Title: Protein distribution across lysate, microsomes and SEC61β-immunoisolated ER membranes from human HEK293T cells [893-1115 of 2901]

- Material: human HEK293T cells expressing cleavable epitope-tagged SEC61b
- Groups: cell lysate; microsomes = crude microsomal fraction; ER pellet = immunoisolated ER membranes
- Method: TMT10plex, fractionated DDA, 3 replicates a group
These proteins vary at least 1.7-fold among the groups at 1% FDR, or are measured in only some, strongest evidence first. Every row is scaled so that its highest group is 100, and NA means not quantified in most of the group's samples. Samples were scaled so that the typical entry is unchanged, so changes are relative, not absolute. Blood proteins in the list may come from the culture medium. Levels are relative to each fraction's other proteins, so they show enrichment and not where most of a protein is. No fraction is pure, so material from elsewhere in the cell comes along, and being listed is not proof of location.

- HMGCL, Hydroxymethylglutaryl-CoA lyase, mitochondrial [cell lysate = 21, microsomes = 24, ER pellet = 100]
- SRSF4, Serine/arginine-rich splicing factor 4 [cell lysate = 25, microsomes = 100, ER pellet = 29]
- MYEF2, Myelin expression factor 2 [cell lysate = 18, microsomes = 55, ER pellet = 100]
- TLN2, Talin-2 [cell lysate = 100, microsomes = 100, ER pellet = 28]
- NPTN, Neuroplastin [cell lysate = 20, microsomes = 35, ER pellet = 100]
- CYBRD1, Plasma membrane ascorbate-dependent reductase CYBRD1 [cell lysate = 21, microsomes = 39, ER pellet = 100]
- FOXRED1, FAD-dependent oxidoreductase domain-containing protein 1 [cell lysate = 100, microsomes = 28, ER pellet = 22]
- VAMP4, Vesicle-associated membrane protein 4 [cell lysate = 26, microsomes = 100, ER pellet = 77]
- GRWD1, Glutamate-rich WD repeat-containing protein 1 [cell lysate = 27, microsomes = 100, ER pellet = 65]
- RAB11B, Ras-related protein Rab-11B [cell lysate = 22, microsomes = 49, ER pellet = 100]
- L1RE1, LINE-1 retrotransposable element ORF1 protein [cell lysate = 25, microsomes = 100, ER pellet = 41]
- FDXR, NADPH:adrenodoxin oxidoreductase, mitochondrial [cell lysate = 100, microsomes = 25, ER pellet = 56]
- PCK2, Phosphoenolpyruvate carboxykinase [GTP], mitochondrial [cell lysate = 23, microsomes = 23, ER pellet = 100]
- FURIN, Furin [cell lysate = 23, microsomes = 88, ER pellet = 100]
- GNPTAB, N-acetylglucosamine-1-phosphotransferase subunits alpha/beta [cell lysate = 21, microsomes = 42, ER pellet = 100]
- RPS15, Small ribosomal subunit protein uS19 [cell lysate = 24, microsomes = 100, ER pellet = 18]
- SARS2, Serine--tRNA ligase, mitochondrial [cell lysate = 35, microsomes = 26, ER pellet = 100]
- MFSD4B, Sodium-dependent glucose transporter 1 [cell lysate = 26, microsomes = 100, ER pellet = 80]
- HELZ, Probable helicase with zinc finger domain [cell lysate = 28, microsomes = 100, ER pellet = 30]
- QSOX1, Sulfhydryl oxidase 1 [cell lysate = 19, microsomes = 49, ER pellet = 100]
- RPS13, Small ribosomal subunit protein uS15 [cell lysate = 19, microsomes = 100, ER pellet = 21]
- DNAJC13, DnaJ homolog subfamily C member 13 [cell lysate = 26, microsomes = 100, ER pellet = 66]
- SLC9A7, Sodium/hydrogen exchanger 7 [cell lysate = 27, microsomes = 73, ER pellet = 100]
- PRR11, Proline-rich protein 11 [cell lysate = 16, microsomes = 37, ER pellet = 100]
- PMPCA, Mitochondrial-processing peptidase subunit alpha [cell lysate = 100, microsomes = 27, ER pellet = 40]
- SLC12A9, Solute carrier family 12 member 9 [cell lysate = 26, microsomes = 62, ER pellet = 100]
- FASTKD5, FAST kinase domain-containing protein 5, mitochondrial [cell lysate = 100, microsomes = 27, ER pellet = 50]
- CLCN7, H(+)/Cl(-) exchange transporter 7 [cell lysate = 28, microsomes = 59, ER pellet = 100]
- SYNE2, Nesprin-2 [cell lysate = 17, microsomes = 27, ER pellet = 100]
- MGAT1, Alpha-1,3-mannosyl-glycoprotein 2-beta-N-acetylglucosaminyltransferase [cell lysate = 19, microsomes = 47, ER pellet = 100]
- WBP11, WW domain-binding protein 11 [cell lysate = 100, microsomes = 97, ER pellet = 26]
- SHARPIN, Sharpin [cell lysate = 23, microsomes = 100, ER pellet = 26]
- CCDC124, Coiled-coil domain-containing protein 124 [cell lysate = 76, microsomes = 100, ER pellet = 26]
- RAB6B, Ras-related protein Rab-6B [cell lysate = 20, microsomes = 46, ER pellet = 100]
- ATP5F1D, ATP synthase F(1) complex subunit delta, mitochondrial [cell lysate = 100, microsomes = 27, ER pellet = 43]
- MGAT5, Alpha-1,6-mannosylglycoprotein 6-beta-N-acetylglucosaminyltransferase A [cell lysate = 23, microsomes = 40, ER pellet = 100]
- TXNL4A, Thioredoxin-like protein 4A [cell lysate = 50, microsomes = 100, ER pellet = 29]
- SIRT2, NAD-dependent protein deacetylase sirtuin-2 [cell lysate = 51, microsomes = 29, ER pellet = 100]
- RPS15A, Small ribosomal subunit protein uS8 [cell lysate = 21, microsomes = 100, ER pellet = 20]
- AGPS, Alkyldihydroxyacetonephosphate synthase, peroxisomal [cell lysate = 21, microsomes = 62, ER pellet = 100]
- ZPR1, Zinc finger protein ZPR1 [cell lysate = 100, microsomes = 63, ER pellet = 25]
- THRAP3, Thyroid hormone receptor-associated protein 3 [cell lysate = 29, microsomes = 100, ER pellet = 24]
- IMPDH2, Inosine-5'-monophosphate dehydrogenase 2 [cell lysate = 27, microsomes = 100, ER pellet = 34]
- PABPC1L, Polyadenylate-binding protein 1-like [cell lysate = 24, microsomes = 100, ER pellet = 33]
- PPP1CA, Serine/threonine-protein phosphatase PP1-alpha catalytic subunit [cell lysate = 100, microsomes = 79, ER pellet = 23]
- TYSND1, Peroxisomal leader peptide-processing protease [cell lysate = 25, microsomes = 55, ER pellet = 100]
- PYCR1, Pyrroline-5-carboxylate reductase 1, mitochondrial [cell lysate = 100, microsomes = 27, ER pellet = 99]
- GNS, N-acetylglucosamine-6-sulfatase [cell lysate = 24, microsomes = 42, ER pellet = 100]
- RAB11FIP2, Rab11 family-interacting protein 2 [cell lysate = 29, microsomes = 100, ER pellet = 70]
- PPP1R12B, Protein phosphatase 1 regulatory subunit 12B [cell lysate = 28, microsomes = 100, ER pellet = 39]
- NDST2, Bifunctional heparan sulfate N-deacetylase/N-sulfotransferase 2 [cell lysate = 22, microsomes = 45, ER pellet = 100]
- ALDH2, Aldehyde dehydrogenase, mitochondrial [cell lysate = 100, microsomes = 21, ER pellet = 50]
- UXS1, UDP-glucuronic acid decarboxylase 1 [cell lysate = 20, microsomes = 48, ER pellet = 100]
- ZBTB11, Zinc finger and BTB domain-containing protein 11 [cell lysate = 27, microsomes = 100, ER pellet = 57]
- STRN3, Striatin-3 [cell lysate = 29, microsomes = 44, ER pellet = 100]
- PDP2, [Pyruvate dehydrogenase [acetyl-transferring]]-phosphatase 2, mitochondrial [cell lysate = 63, microsomes = 27, ER pellet = 100]
- TENM3, Teneurin-3 [cell lysate = 26, microsomes = 46, ER pellet = 100]
- OSGEPL1, tRNA N6-adenosine threonylcarbamoyltransferase, mitochondrial [cell lysate = 100, microsomes = 28, ER pellet = 68]
- KIN, DNA/RNA-binding protein KIN17 [cell lysate = 100, microsomes = 75, ER pellet = 26]
- BCKDK, Branched-chain alpha-ketoacid dehydrogenase kinase [cell lysate = 34, microsomes = 29, ER pellet = 100]
- LRRC8C, Volume-regulated anion channel subunit LRRC8C [cell lysate = 22, microsomes = 34, ER pellet = 100]
- USP25, Ubiquitin carboxyl-terminal hydrolase 25 [cell lysate = 36, microsomes = 100, ER pellet = 23]
- MORF4L1, Mortality factor 4-like protein 1 [cell lysate = 100, microsomes = 92, ER pellet = 23]
- SETD1A, Histone-lysine N-methyltransferase SETD1A [cell lysate = 36, microsomes = 26, ER pellet = 100]
- ERAL1, GTPase Era, mitochondrial [cell lysate = 100, microsomes = 27, ER pellet = NA]
- BPNT2, Golgi-resident adenosine 3',5'-bisphosphate 3'-phosphatase [cell lysate = 20, microsomes = 54, ER pellet = 100]
- PALM, Paralemmin-1 [cell lysate = 24, microsomes = 37, ER pellet = 100]
- GRPEL2, GrpE protein homolog 2, mitochondrial [cell lysate = 100, microsomes = 22, ER pellet = 35]
- CTBP1, C-terminal-binding protein 1 [cell lysate = 100, microsomes = 55, ER pellet = 21]
- PTPN11, Tyrosine-protein phosphatase non-receptor type 11 [cell lysate = 100, microsomes = 63, ER pellet = 25]
- MET, Hepatocyte growth factor receptor [cell lysate = 28, microsomes = 45, ER pellet = 100]
- ALDH18A1, Delta-1-pyrroline-5-carboxylate synthase [cell lysate = 100, microsomes = 28, ER pellet = 38]
- UBA2, SUMO-activating enzyme subunit 2 [cell lysate = 100, microsomes = 53, ER pellet = 27]
- GRK6, G protein-coupled receptor kinase 6 [cell lysate = 26, microsomes = 41, ER pellet = 100]
- LARP1, La-related protein 1 [cell lysate = 27, microsomes = 100, ER pellet = 40]
- HERC5, E3 ISG15--protein ligase HERC5 [cell lysate = 29, microsomes = 100, ER pellet = 38]
- SCAMP1, Secretory carrier-associated membrane protein 1 [cell lysate = 29, microsomes = 100, ER pellet = 93]
- MCCC2, Methylcrotonoyl-CoA carboxylase beta chain, mitochondrial [cell lysate = 100, microsomes = 28, ER pellet = 37]
- SRSF1, Serine/arginine-rich splicing factor 1 [cell lysate = 25, microsomes = 100, ER pellet = 39]
- NDUFA13, NADH dehydrogenase [ubiquinone] 1 alpha subcomplex subunit 13 [cell lysate = 44, microsomes = 24, ER pellet = 100]
- TACC1, Transforming acidic coiled-coil-containing protein 1 [cell lysate = 19, microsomes = 47, ER pellet = 100]
- NUCB2, Nucleobindin-2 [cell lysate = 22, microsomes = 56, ER pellet = 100]
- NUP153, Nuclear pore complex protein Nup153 [cell lysate = 30, microsomes = 22, ER pellet = 100]
- UPF1, Regulator of nonsense transcripts 1 [cell lysate = 27, microsomes = 100, ER pellet = 39]
- EHHADH, Peroxisomal bifunctional enzyme [cell lysate = 22, microsomes = 51, ER pellet = 100]
- SUCLG1, Succinate--CoA ligase [ADP/GDP-forming] subunit alpha, mitochondrial [cell lysate = 100, microsomes = 30, ER pellet = 54]
- NIT2, Omega-amidase NIT2 [cell lysate = 37, microsomes = 28, ER pellet = 100]
- HNRNPDL, Heterogeneous nuclear ribonucleoprotein D-like [cell lysate = 46, microsomes = 100, ER pellet = 22]
- EPN2, Epsin-2 [cell lysate = 24, microsomes = 46, ER pellet = 100]
- MOSPD1, Motile sperm domain-containing protein 1 [cell lysate = 15, microsomes = 33, ER pellet = 100]
- ZNF354B, Zinc finger protein 354B [cell lysate = 28, microsomes = 58, ER pellet = 100]
- S100A13, Protein S100-A13 [cell lysate = 100, microsomes = 89, ER pellet = 30]
- ITPRID2, Protein ITPRID2 [cell lysate = 20, microsomes = 36, ER pellet = 100]
- PEX13, Peroxisomal membrane protein PEX13 [cell lysate = 26, microsomes = 38, ER pellet = 100]
- LSM6, U6 snRNA-associated Sm-like protein LSm6 [cell lysate = 100, microsomes = 92, ER pellet = 23]
- FAR1, Fatty acyl-CoA reductase 1 [cell lysate = 29, microsomes = 51, ER pellet = 100]
- LENG1, Leukocyte receptor cluster member 1 [cell lysate = 27, microsomes = 100, ER pellet = 56]
- PKMYT1, Membrane-associated tyrosine- and threonine-specific cdc2-inhibitory kinase [cell lysate = 23, microsomes = 34, ER pellet = 100]
- BCAR1, Breast cancer anti-estrogen resistance protein 1 [cell lysate = 51, microsomes = 27, ER pellet = 100]
- OTUD4, OTU domain-containing protein 4 [cell lysate = 20, microsomes = 32, ER pellet = 100]
- STARD3NL, STARD3 N-terminal-like protein [cell lysate = 28, microsomes = 45, ER pellet = 100]
- OFD1, Centriole and centriolar satellite protein OFD1 [cell lysate = 31, microsomes = 100, ER pellet = 36]
- LYN, Tyrosine-protein kinase Lyn [cell lysate = 100, microsomes = 79, ER pellet = 26]
- GOLM1, Golgi membrane protein 1 [cell lysate = 25, microsomes = 83, ER pellet = 100]
- MECR, Enoyl-[acyl-carrier-protein] reductase, mitochondrial [cell lysate = 88, microsomes = 27, ER pellet = 100]
- EGFL7, Epidermal growth factor-like protein 7 [cell lysate = 30, microsomes = 55, ER pellet = 100]
- RAB3C, Ras-related protein Rab-3C [cell lysate = 25, microsomes = 46, ER pellet = 100]
- TMEM134, Transmembrane protein 134 [cell lysate = 29, microsomes = 100, ER pellet = 89]
- VPS45, Vacuolar protein sorting-associated protein 45 [cell lysate = 29, microsomes = 70, ER pellet = 100]
- RAB31, Ras-related protein Rab-31 [cell lysate = 26, microsomes = 41, ER pellet = 100]
- MYO1F, Unconventional myosin-If [cell lysate = 19, microsomes = 45, ER pellet = 100]
- HSD17B10, 3-hydroxyacyl-CoA dehydrogenase type-2 [cell lysate = 100, microsomes = 29, ER pellet = 33]
- SCAMP3, Secretory carrier-associated membrane protein 3 [cell lysate = 29, microsomes = 100, ER pellet = 75]
- RPS14, Small ribosomal subunit protein uS11 [cell lysate = 23, microsomes = 100, ER pellet = 16]
- ABCD3, ATP-binding cassette sub-family D member 3 [cell lysate = 23, microsomes = 62, ER pellet = 100]
- SMPD4, Sphingomyelin phosphodiesterase 4 [cell lysate = 20, microsomes = 32, ER pellet = 100]
- EEF1G, Elongation factor 1-gamma [cell lysate = 96, microsomes = 100, ER pellet = 28]
- CCDC85B, Coiled-coil domain-containing protein 85B [cell lysate = 26, microsomes = 29, ER pellet = 100]
- SIAE, Sialate O-acetylesterase [cell lysate = 23, microsomes = 41, ER pellet = 100]
- ACAA2, 3-ketoacyl-CoA thiolase, mitochondrial [cell lysate = 100, microsomes = 25, ER pellet = 32]
- RBM8A, RNA-binding protein 8A [cell lysate = 33, microsomes = 100, ER pellet = 29]
- SLC12A6, Solute carrier family 12 member 6 [cell lysate = 28, microsomes = 88, ER pellet = 100]
- YJU2B, Probable splicing factor YJU2B [cell lysate = 24, microsomes = 69, ER pellet = 100]
- COG6, Conserved oligomeric Golgi complex subunit 6 [cell lysate = 100, microsomes = 75, ER pellet = 29]
- STX6, Syntaxin-6 [cell lysate = 27, microsomes = 100, ER pellet = 59]
- SEZ6L2, Seizure 6-like protein 2 [cell lysate = 28, microsomes = 100, ER pellet = 73]
- BOLA3, BolA-like protein 3 [cell lysate = 100, microsomes = 24, ER pellet = 27]
- IGF2BP1, Insulin-like growth factor 2 mRNA-binding protein 1 [cell lysate = 25, microsomes = 100, ER pellet = 24]
- RAB3A, Ras-related protein Rab-3A [cell lysate = 25, microsomes = 46, ER pellet = 100]
- MPHOSPH9, M-phase phosphoprotein 9 [cell lysate = 24, microsomes = 52, ER pellet = 100]
- NONO, Non-POU domain-containing octamer-binding protein [cell lysate = 100, microsomes = 48, ER pellet = 29]
- SNX9, Sorting nexin-9 [cell lysate = 100, microsomes = 59, ER pellet = 26]
- CUEDC2, CUE domain-containing protein 2 [cell lysate = 100, microsomes = 51, ER pellet = 20]
- NLE1, Notchless protein homolog 1 [cell lysate = 42, microsomes = 100, ER pellet = 20]
- GTPBP6, Putative GTP-binding protein 6 [cell lysate = 100, microsomes = 29, ER pellet = 52]
- DISC1, Disrupted in schizophrenia 1 protein [cell lysate = 29, microsomes = 41, ER pellet = 100]
- SPDL1, Protein Spindly [cell lysate = 21, microsomes = 23, ER pellet = 100]
- GPR108, Protein GPR108 [cell lysate = 29, microsomes = 100, ER pellet = 91]
- NDFIP2, NEDD4 family-interacting protein 2 [cell lysate = 22, microsomes = 63, ER pellet = 100]
- HIBADH, 3-hydroxyisobutyrate dehydrogenase, mitochondrial [cell lysate = 100, microsomes = 30, ER pellet = 41]
- FAHD1, Oxaloacetate tautomerase FAHD1, mitochondrial [cell lysate = 100, microsomes = 23, ER pellet = 66]
- SLC38A1, Sodium-coupled neutral amino acid symporter 1 [cell lysate = 31, microsomes = 100, ER pellet = 80]
- SLC38A10, Solute carrier family 38 member 10 [cell lysate = 23, microsomes = 44, ER pellet = 100]
- ACSL4, Long-chain-fatty-acid--CoA ligase 4 [cell lysate = 34, microsomes = 27, ER pellet = 100]
- FAM114A2, Protein FAM114A2 [cell lysate = 25, microsomes = 100, ER pellet = 78]
- MARS2, Methionine--tRNA ligase, mitochondrial [cell lysate = 100, microsomes = 31, ER pellet = 49]
- DBN1, Drebrin [cell lysate = 55, microsomes = 100, ER pellet = 30]
- ACSF3, Malonate--CoA ligase ACSF3, mitochondrial [cell lysate = 87, microsomes = 31, ER pellet = 100]
- U2AF1, Splicing factor U2AF 35 kDa subunit [cell lysate = 100, microsomes = 57, ER pellet = 22]
- CNNM3, Metal transporter CNNM3 [cell lysate = 22, microsomes = 37, ER pellet = 100]
- TP53I11, Tumor protein p53-inducible protein 11 [cell lysate = 22, microsomes = 50, ER pellet = 100]
- APOO, MICOS complex subunit MIC26 [cell lysate = 100, microsomes = 38, ER pellet = 29]
- ENTPD7, Ectonucleoside triphosphate diphosphohydrolase 7 [cell lysate = 28, microsomes = 100, ER pellet = NA]
- WNK3, Serine/threonine-protein kinase WNK3 [cell lysate = 29, microsomes = 25, ER pellet = 100]
- DECR1, 2,4-dienoyl-CoA reductase [(3E)-enoyl-CoA-producing], mitochondrial [cell lysate = 63, microsomes = 29, ER pellet = 100]
- HEXB, Beta-hexosaminidase subunit beta [cell lysate = 29, microsomes = 49, ER pellet = 100]
- GPR107, Protein GPR107 [cell lysate = 30, microsomes = 100, ER pellet = 65]
- UTP23, rRNA-processing protein UTP23 homolog [cell lysate = 31, microsomes = 100, ER pellet = 24]
- SEMA3D, Semaphorin-3D [cell lysate = 31, microsomes = 39, ER pellet = 100]
- PABPC1L2A, Polyadenylate-binding protein 1-like 2 [cell lysate = 27, microsomes = 100, ER pellet = 35]
- PPIL4, Peptidyl-prolyl cis-trans isomerase-like 4 [cell lysate = 100, microsomes = 70, ER pellet = 32]
- RCOR3, REST corepressor 3 [cell lysate = 100, microsomes = 83, ER pellet = 28]
- UBR7, Putative E3 ubiquitin-protein ligase UBR7 [cell lysate = 57, microsomes = 100, ER pellet = 26]
- LNPEP, Leucyl-cystinyl aminopeptidase [cell lysate = 29, microsomes = 100, ER pellet = 84]
- CDK6, Cyclin-dependent kinase 6 [cell lysate = 100, microsomes = 77, ER pellet = 27]
- ADK, Adenosine kinase [cell lysate = 100, microsomes = 56, ER pellet = 22]
- GOLGA5, Golgin subfamily A member 5 [cell lysate = 23, microsomes = 59, ER pellet = 100]
- UNC5C, Netrin receptor UNC5C [cell lysate = 24, microsomes = 53, ER pellet = 100]
- NBEAL2, Neurobeachin-like protein 2 [cell lysate = 16, microsomes = 26, ER pellet = 100]
- FAM3C, Protein FAM3C [cell lysate = 21, microsomes = 54, ER pellet = 100]
- MANEAL, Glycoprotein endo-alpha-1,2-mannosidase-like protein [cell lysate = 25, microsomes = 47, ER pellet = 100]
- RBM26, RNA-binding protein 26 [cell lysate = 100, microsomes = 54, ER pellet = 31]
- LCMT1, Leucine carboxyl methyltransferase 1 [cell lysate = 100, microsomes = 57, ER pellet = 23]
- ATG9A, Autophagy-related protein 9A [cell lysate = 30, microsomes = 100, ER pellet = 96]
- NRF1, Nuclear respiratory factor 1 [cell lysate = 100, microsomes = 38, ER pellet = 30]
- CDK9, Cyclin-dependent kinase 9 [cell lysate = 100, microsomes = 78, ER pellet = 28]
- SLC9A6, Sodium/hydrogen exchanger 6 [cell lysate = 27, microsomes = 78, ER pellet = 100]
- NFRKB, Nuclear factor related to kappa-B-binding protein [cell lysate = 24, microsomes = 41, ER pellet = 100]
- SNRPGP15, Putative small nuclear ribonucleoprotein G-like protein 15 [cell lysate = 25, microsomes = 35, ER pellet = 100]
- GLG1, Golgi apparatus protein 1 [cell lysate = 25, microsomes = 94, ER pellet = 100]
- MBTD1, MBT domain-containing protein 1 [cell lysate = 27, microsomes = 33, ER pellet = 100]
- DDX50, ATP-dependent RNA helicase DDX50 [cell lysate = 30, microsomes = 100, ER pellet = 31]
- STX7, Syntaxin-7 [cell lysate = 31, microsomes = 100, ER pellet = 40]
- GNPAT, Dihydroxyacetone phosphate acyltransferase [cell lysate = 25, microsomes = 63, ER pellet = 100]
- LACTB, Serine beta-lactamase-like protein LACTB, mitochondrial [cell lysate = 100, microsomes = 27, ER pellet = 27]
- TASOR, Protein TASOR [cell lysate = 34, microsomes = 30, ER pellet = 100]
- ABHD10, Palmitoyl-protein thioesterase ABHD10, mitochondrial [cell lysate = 100, microsomes = 27, ER pellet = 66]
- WDFY1, WD repeat and FYVE domain-containing protein 1 [cell lysate = 33, microsomes = 95, ER pellet = 100]
- SLC35E1, Solute carrier family 35 member E1 [cell lysate = 27, microsomes = 70, ER pellet = 100]
- RPS6KA2, Ribosomal protein S6 kinase alpha-2 [cell lysate = 100, microsomes = 82, ER pellet = 31]
- ISCA2, Iron-sulfur cluster assembly 2 homolog, mitochondrial [cell lysate = 100, microsomes = 30, ER pellet = 29]
- IGF2BP2, Insulin-like growth factor 2 mRNA-binding protein 2 [cell lysate = 27, microsomes = 100, ER pellet = 27]
- PAN2, PAN2-PAN3 deadenylation complex catalytic subunit PAN2 [cell lysate = 28, microsomes = 38, ER pellet = 100]
- ORC5, Origin recognition complex subunit 5 [cell lysate = 100, microsomes = 55, ER pellet = 28]
- PELP1, Proline-, glutamic acid- and leucine-rich protein 1 [cell lysate = 29, microsomes = 69, ER pellet = 100]
- GET3, ATPase GET3 [cell lysate = 24, microsomes = 37, ER pellet = 100]
- FGFR1OP2, FGFR1 oncogene partner 2 [cell lysate = 16, microsomes = 37, ER pellet = 100]
- SPINDOC, Spindlin interactor and repressor of chromatin-binding protein [cell lysate = 27, microsomes = 26, ER pellet = 100]
- KIAA0319L, Dyslexia-associated protein KIAA0319-like protein [cell lysate = 31, microsomes = 100, ER pellet = 77]
- ZRANB2, Zinc finger Ran-binding domain-containing protein 2 [cell lysate = 100, microsomes = 34, ER pellet = 26]
- RPS16, Small ribosomal subunit protein uS9 [cell lysate = 24, microsomes = 100, ER pellet = 40]
- AARS2, Alanine--tRNA ligase, mitochondrial [cell lysate = 100, microsomes = 29, ER pellet = 72]
- FLRT3, Leucine-rich repeat transmembrane protein FLRT3 [cell lysate = 31, microsomes = 54, ER pellet = 100]
- RWDD4, RWD domain-containing protein 4 [cell lysate = 100, microsomes = 55, ER pellet = 29]
- USP19, Ubiquitin carboxyl-terminal hydrolase 19 [cell lysate = 24, microsomes = 32, ER pellet = 100]
- TTF1, Transcription termination factor 1 [cell lysate = 22, microsomes = 71, ER pellet = 100]
- EED, Polycomb protein EED [cell lysate = 100, microsomes = 76, ER pellet = 27]
- TRAPPC3, Trafficking protein particle complex subunit 3 [cell lysate = 100, microsomes = 66, ER pellet = 29]
- RAB3GAP1, Rab3 GTPase-activating protein catalytic subunit [cell lysate = 32, microsomes = 36, ER pellet = 100]
- STX8, Syntaxin-8 [cell lysate = 29, microsomes = 100, ER pellet = 89]
- ZC3H14, Zinc finger CCCH domain-containing protein 14 [cell lysate = 34, microsomes = 100, ER pellet = 29]
- MYCBP2, E3 ubiquitin-protein ligase MYCBP2 [cell lysate = 32, microsomes = 100, ER pellet = 49]
- STX10, Syntaxin-10 [cell lysate = 31, microsomes = 88, ER pellet = 100]
- SPRY1, Protein sprouty homolog 1 [cell lysate = 30, microsomes = 100, ER pellet = 68]
- CLINT1, Clathrin interactor 1 [cell lysate = 24, microsomes = 100, ER pellet = 89]
- RBM34, RNA-binding protein 34 [cell lysate = 24, microsomes = 100, ER pellet = 38]
- FAM8A1, Protein FAM8A1 [cell lysate = 23, microsomes = 41, ER pellet = 100]
- RNF139, E3 ubiquitin-protein ligase RNF139 [cell lysate = 26, microsomes = 26, ER pellet = 100]
- THOC5, THO complex subunit 5 [cell lysate = 33, microsomes = 55, ER pellet = 100]
- AKAP11, A-kinase anchor protein 11 [cell lysate = 27, microsomes = 51, ER pellet = 100]
- CARS2, Probable cysteine--tRNA ligase, mitochondrial [cell lysate = 100, microsomes = 26, ER pellet = 38]
- PARL, Presenilin-associated rhomboid-like protein, mitochondrial [cell lysate = 100, microsomes = 28, ER pellet = 40]
- ATP6V0A1, V-type proton ATPase 116 kDa subunit a 1 [cell lysate = 31, microsomes = 93, ER pellet = 100]